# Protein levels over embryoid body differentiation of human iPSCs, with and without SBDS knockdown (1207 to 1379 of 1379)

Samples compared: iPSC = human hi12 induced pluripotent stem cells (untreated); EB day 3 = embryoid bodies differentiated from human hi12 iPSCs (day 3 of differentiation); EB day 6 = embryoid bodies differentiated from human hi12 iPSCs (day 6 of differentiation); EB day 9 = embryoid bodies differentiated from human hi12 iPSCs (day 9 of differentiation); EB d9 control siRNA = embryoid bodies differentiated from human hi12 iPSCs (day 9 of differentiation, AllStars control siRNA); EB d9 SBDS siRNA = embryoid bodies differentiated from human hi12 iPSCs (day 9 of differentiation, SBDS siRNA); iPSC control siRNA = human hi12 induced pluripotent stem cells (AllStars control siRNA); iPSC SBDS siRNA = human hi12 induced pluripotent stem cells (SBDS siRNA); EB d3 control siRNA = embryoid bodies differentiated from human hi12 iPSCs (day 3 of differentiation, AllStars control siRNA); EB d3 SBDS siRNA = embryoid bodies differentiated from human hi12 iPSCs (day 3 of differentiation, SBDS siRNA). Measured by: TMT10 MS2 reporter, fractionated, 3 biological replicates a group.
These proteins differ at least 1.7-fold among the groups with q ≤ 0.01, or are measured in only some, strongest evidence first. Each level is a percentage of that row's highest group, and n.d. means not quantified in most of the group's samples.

gene,iPSC,EB day 3,EB day 6,EB day 9,EB d9 control siRNA,EB d9 SBDS siRNA,iPSC control siRNA,iPSC SBDS siRNA,EB d3 control siRNA,EB d3 SBDS siRNA
THSD4,50,58,57,93,100,78,60,59,51,51
FAM241B,95,95,62,56,61,63,91,88,93,100
SIKE1,56,49,63,62,73,100,50,51,45,45
CIAO2B,49,47,48,51,55,100,47,49,43,44
B2M,55,54,65,72,87,100,52,56,62,62
GNG4,88,94,77,61,65,57,86,84,97,100
A0A1W2PRW1,93,90,67,59,59,55,92,91,96,100
MT-CO2,56,77,91,100,93,93,54,55,68,67
NFU1,56,60,68,63,69,100,51,52,62,61
PPP1R14B,65,59,64,56,67,100,61,57,63,63
TICRR,100,74,63,64,54,55,77,69,67,71
SNX24,82,68,85,90,98,100,87,83,56,57
NUAK1,39,40,75,90,81,100,47,40,45,47
CYB5A,72,94,52,64,52,100,67,74,73,80
GSDMA,52,58,56,73,100,82,50,43,54,56
FXR2,56,58,100,78,93,89,58,59,59,60
TSPAN13,88,72,47,64,48,52,64,66,72,100
CPM,46,47,90,100,96,93,61,53,61,48
RPS6KA4,67,65,71,88,100,99,65,66,56,60
C6orf120,50,83,61,65,68,100,65,64,73,70
CD320,85,82,75,61,52,58,84,89,100,91
ATP5PF,75,100,60,52,60,64,76,72,95,94
FAT4,100,78,63,60,58,50,93,89,80,75
FGFR1,78,77,100,69,60,57,75,73,78,79
CD59,63,62,70,86,94,100,65,67,57,59
ENSA,67,56,77,79,87,100,64,68,65,66
EGLN1,71,90,72,81,89,100,61,63,57,59
ARL2BP,61,59,71,78,86,100,61,62,59,54
ZFHX3,30,35,41,100,57,77,29,32,27,24
FAM210B,55,66,66,100,95,95,53,52,58,58
LIAS,75,100,67,67,57,57,70,68,90,84
CST3,77,69,55,100,89,85,75,73,66,67
ATP1A2,84,100,77,68,57,53,89,87,86,88
SLCO3A1,66,57,69,69,89,100,70,72,62,63
TESC,50,89,54,30,29,32,51,53,100,89
WDR87,73,88,61,56,66,63,73,75,100,91
GPAT3,35,42,51,55,71,100,43,35,44,47
CAPRIN2,78,62,65,71,93,100,85,84,53,59
SDC3,75,50,75,83,100,97,70,68,57,60
TIMM10,45,41,42,45,48,100,40,39,50,44
FAM171A1,55,70,83,92,95,100,65,64,62,68
TMT1B,83,94,74,61,59,54,89,86,100,97
ARHGEF17,60,55,70,97,100,91,53,54,51,49
NFATC2,65,77,58,92,88,100,72,75,51,45
USP43,52,49,58,100,89,77,55,50,47,48
UCHL3,48,48,54,56,65,100,47,47,46,47
ATP6V0A4,44,61,64,100,80,77,44,44,56,50
IL1RAP,79,66,68,95,100,95,69,72,53,58
JRK,79,100,66,59,56,55,82,81,92,94
HEG1,54,66,71,86,93,100,47,46,60,52
FBRS,68,63,83,89,98,100,65,67,53,61
TOM1L1,56,53,70,83,88,100,57,57,50,52
AKR1C3,100,71,73,60,59,57,90,90,53,58
DPP10,62,77,100,88,72,49,54,58,60,59
CSPG4,57,66,64,80,98,100,57,59,59,60
C1orf52,54,62,70,64,76,100,55,58,57,59
CACNB3,66,72,97,100,96,86,69,64,61,57
PAMR1,62,63,89,100,76,83,53,59,55,54
DLGAP1,92,81,67,71,59,57,100,95,77,74
ABTB2,59,61,69,89,93,100,63,58,54,50
MAP3K20,60,56,67,96,92,100,57,60,57,59
RND3,53,62,68,81,80,100,51,60,62,60
SELENOW,100,86,80,72,59,55,89,89,87,87
NSUN7,97,88,60,50,49,46,88,100,66,75
CACNA2D2,66,70,100,94,73,71,61,62,57,57
THAP1,63,90,65,77,67,57,82,77,100,97
TXNDC16,83,100,79,53,56,49,83,85,95,98
TSEN15,55,60,61,62,62,100,56,57,57,53
SLC2A13,74,71,54,100,90,76,77,85,74,70
RCN3,58,61,63,60,65,100,62,65,56,57
C2CD4C,57,68,100,81,82,87,58,57,67,68
CDKN2AIPNL,35,37,48,36,45,100,30,33,33,30
FIGN,62,58,72,99,100,86,68,60,61,64
HACE1,64,72,100,92,97,96,56,57,63,68
IQGAP1,59,49,69,88,92,100,60,59,49,50
NCS1,64,60,78,78,86,100,55,58,61,60
BMPR2,63,62,78,100,90,88,62,56,58,60
RASIP1,95,43,54,40,49,43,85,100,54,53
CUTA,63,56,76,74,78,100,56,56,55,55
MYNN,100,87,57,57,54,51,88,85,85,91
EFS,67,61,74,100,91,75,64,60,62,57
TMPRSS2,77,90,57,58,58,56,81,88,100,96
MOXD1,67,81,100,86,94,91,71,61,56,65
DACT1,45,49,75,93,100,85,45,45,52,58
ADAMTS16,65,88,52,51,54,56,77,69,100,100
RIN1,61,56,60,72,78,100,64,64,52,51
B4GALT6,79,89,55,65,61,69,84,72,100,97
SHANK3,58,78,88,90,100,91,67,50,47,56
UGT8,82,85,67,51,57,54,93,84,100,94
DPPA2,97,96,52,42,38,46,100,96,96,97
SLC6A15,96,75,53,60,59,70,100,98,81,79
PLEK2,54,60,69,100,93,92,54,60,54,56
FBXL2,65,56,61,81,100,94,62,73,62,61
PLPP2,84,81,62,53,61,65,87,85,88,100
STMN1,100,58,60,59,62,61,65,66,60,56
SLC29A3,47,100,91,79,81,72,58,60,98,89
GRHL3,42,40,79,100,80,84,43,41,37,40
LRP4,53,46,100,90,95,88,49,49,45,45
GCNT4,52,46,64,78,84,100,53,51,54,47
MCFD2,50,72,60,60,69,100,54,61,63,62
SH3BP5,57,47,66,95,98,100,66,61,48,46
HLA-B,61,64,70,90,100,85,64,62,55,59
DUSP6,55,53,72,79,93,100,56,61,56,54
MAOB,84,100,94,65,55,47,79,80,88,84
NAP1L2,93,100,57,59,58,50,100,95,90,96
WWC3,66,61,61,93,100,83,66,67,64,58
TOX,95,85,75,59,54,52,100,95,83,80
KCNK5,59,90,63,51,45,48,58,56,98,100
VWA2,61,63,73,95,100,78,53,56,73,62
SYNM,53,86,85,90,80,100,50,54,48,59
DEFA3/DEFA1,62,90,52,53,53,58,68,68,100,98
EFNB1,62,71,97,87,100,93,52,59,64,66
ZNF611,49,54,63,100,79,91,49,49,46,47
PFDN4,61,60,68,77,67,100,55,58,56,55
AMER1,80,83,100,57,56,56,73,71,79,77
KCTD13,54,59,99,84,100,93,58,60,64,65
KLHL14,55,69,100,81,78,68,48,50,52,55
MUS81,55,69,100,76,79,83,59,57,73,65
BRK1,52,51,55,57,62,100,48,47,43,45
FAM174B,59,49,75,78,92,100,60,57,57,55
STARD13,65,61,64,90,88,100,66,66,54,60
UBE2Q2,55,64,66,90,79,100,54,50,53,55
PDK1,60,100,48,63,67,69,56,57,69,67
ALG10B/ALG10,56,79,89,80,86,100,63,60,70,73
TTYH1,76,100,100,72,67,45,71,66,96,92
HACD1,53,59,67,84,80,100,60,58,53,58
DCX,84,100,76,55,54,52,84,83,94,95
DGKK,49,69,62,51,50,61,49,55,100,90
ARG1,61,68,71,94,100,91,57,54,47,49
CIBAR1,100,53,95,95,94,93,97,84,67,53
CEP95,57,69,100,86,88,76,62,57,73,72
KRBA1,43,51,58,61,72,69,47,43,62,100
THEMIS2,95,94,80,69,65,55,97,100,89,89
EPHA7,44,40,50,56,78,100,43,45,38,41
MFSD1,56,79,75,84,90,100,60,66,69,84
NRIP3,59,58,74,70,84,100,61,54,56,60
C4B/C4A,51,61,100,92,90,84,63,58,59,58
RPUSD1,53,78,85,87,79,100,62,64,78,79
SLC46A1,52,66,69,79,83,100,59,59,69,53
CAMKK1,92,85,71,60,56,51,100,92,94,95
POU3F1,83,100,79,58,64,67,88,89,94,100
B3GLCT,54,60,88,97,97,100,57,59,60,59
HSF2,76,75,67,100,66,57,76,79,76,75
MICA,66,54,100,72,77,78,72,80,67,66
GATC,68,75,70,56,64,100,60,56,73,77
CHP1,56,63,68,69,81,100,55,57,64,64
KLHDC8B,84,85,56,66,70,63,82,79,100,78
ZSCAN2,63,86,66,55,64,51,68,65,100,96
MED21,55,75,70,59,74,100,61,60,68,61
TCIRG1,58,65,69,100,97,97,59,62,63,62
ADAMTS1,48,48,71,88,85,100,58,55,52,53
FGFRL1,75,63,82,87,98,100,85,89,56,56
SLC35G2,43,41,69,73,76,100,52,44,47,45
ACE,50,57,100,73,59,55,51,48,53,50
DZIP1,56,50,100,73,76,85,62,59,51,47
IGFALS,53,71,100,74,95,87,61,45,54,50
OXSR1,100,49,52,52,54,51,64,52,48,48
CEP83,67,100,64,65,60,57,67,70,71,72
CLCN5,67,64,80,100,77,80,57,56,65,67
HSPA12A,63,60,75,100,87,97,63,66,55,57
ENTREP1,57,65,75,95,90,100,65,60,72,69
ALPG/ALPP,54,74,94,100,80,69,69,69,67,67
CHST6/CHST5,67,82,100,74,68,56,68,65,82,78
PGAM2,95,79,72,56,60,61,94,100,79,75
TDRD7,71,66,73,100,91,99,75,74,57,57
COPRS,52,62,82,68,74,100,61,66,76,72
CNRIP1,56,76,96,90,100,85,74,61,62,73
SSNA1,100,74,71,57,62,73,77,89,88,87
SH3GL3,75,55,68,83,98,100,80,82,64,68
CUEDC1,53,62,78,78,86,100,54,58,52,67
NLGN3,90,98,90,69,58,56,89,88,100,98
AKAP5,56,72,66,85,100,95,67,63,51,61
DPY30,82,100,64,60,56,66,62,64,74,72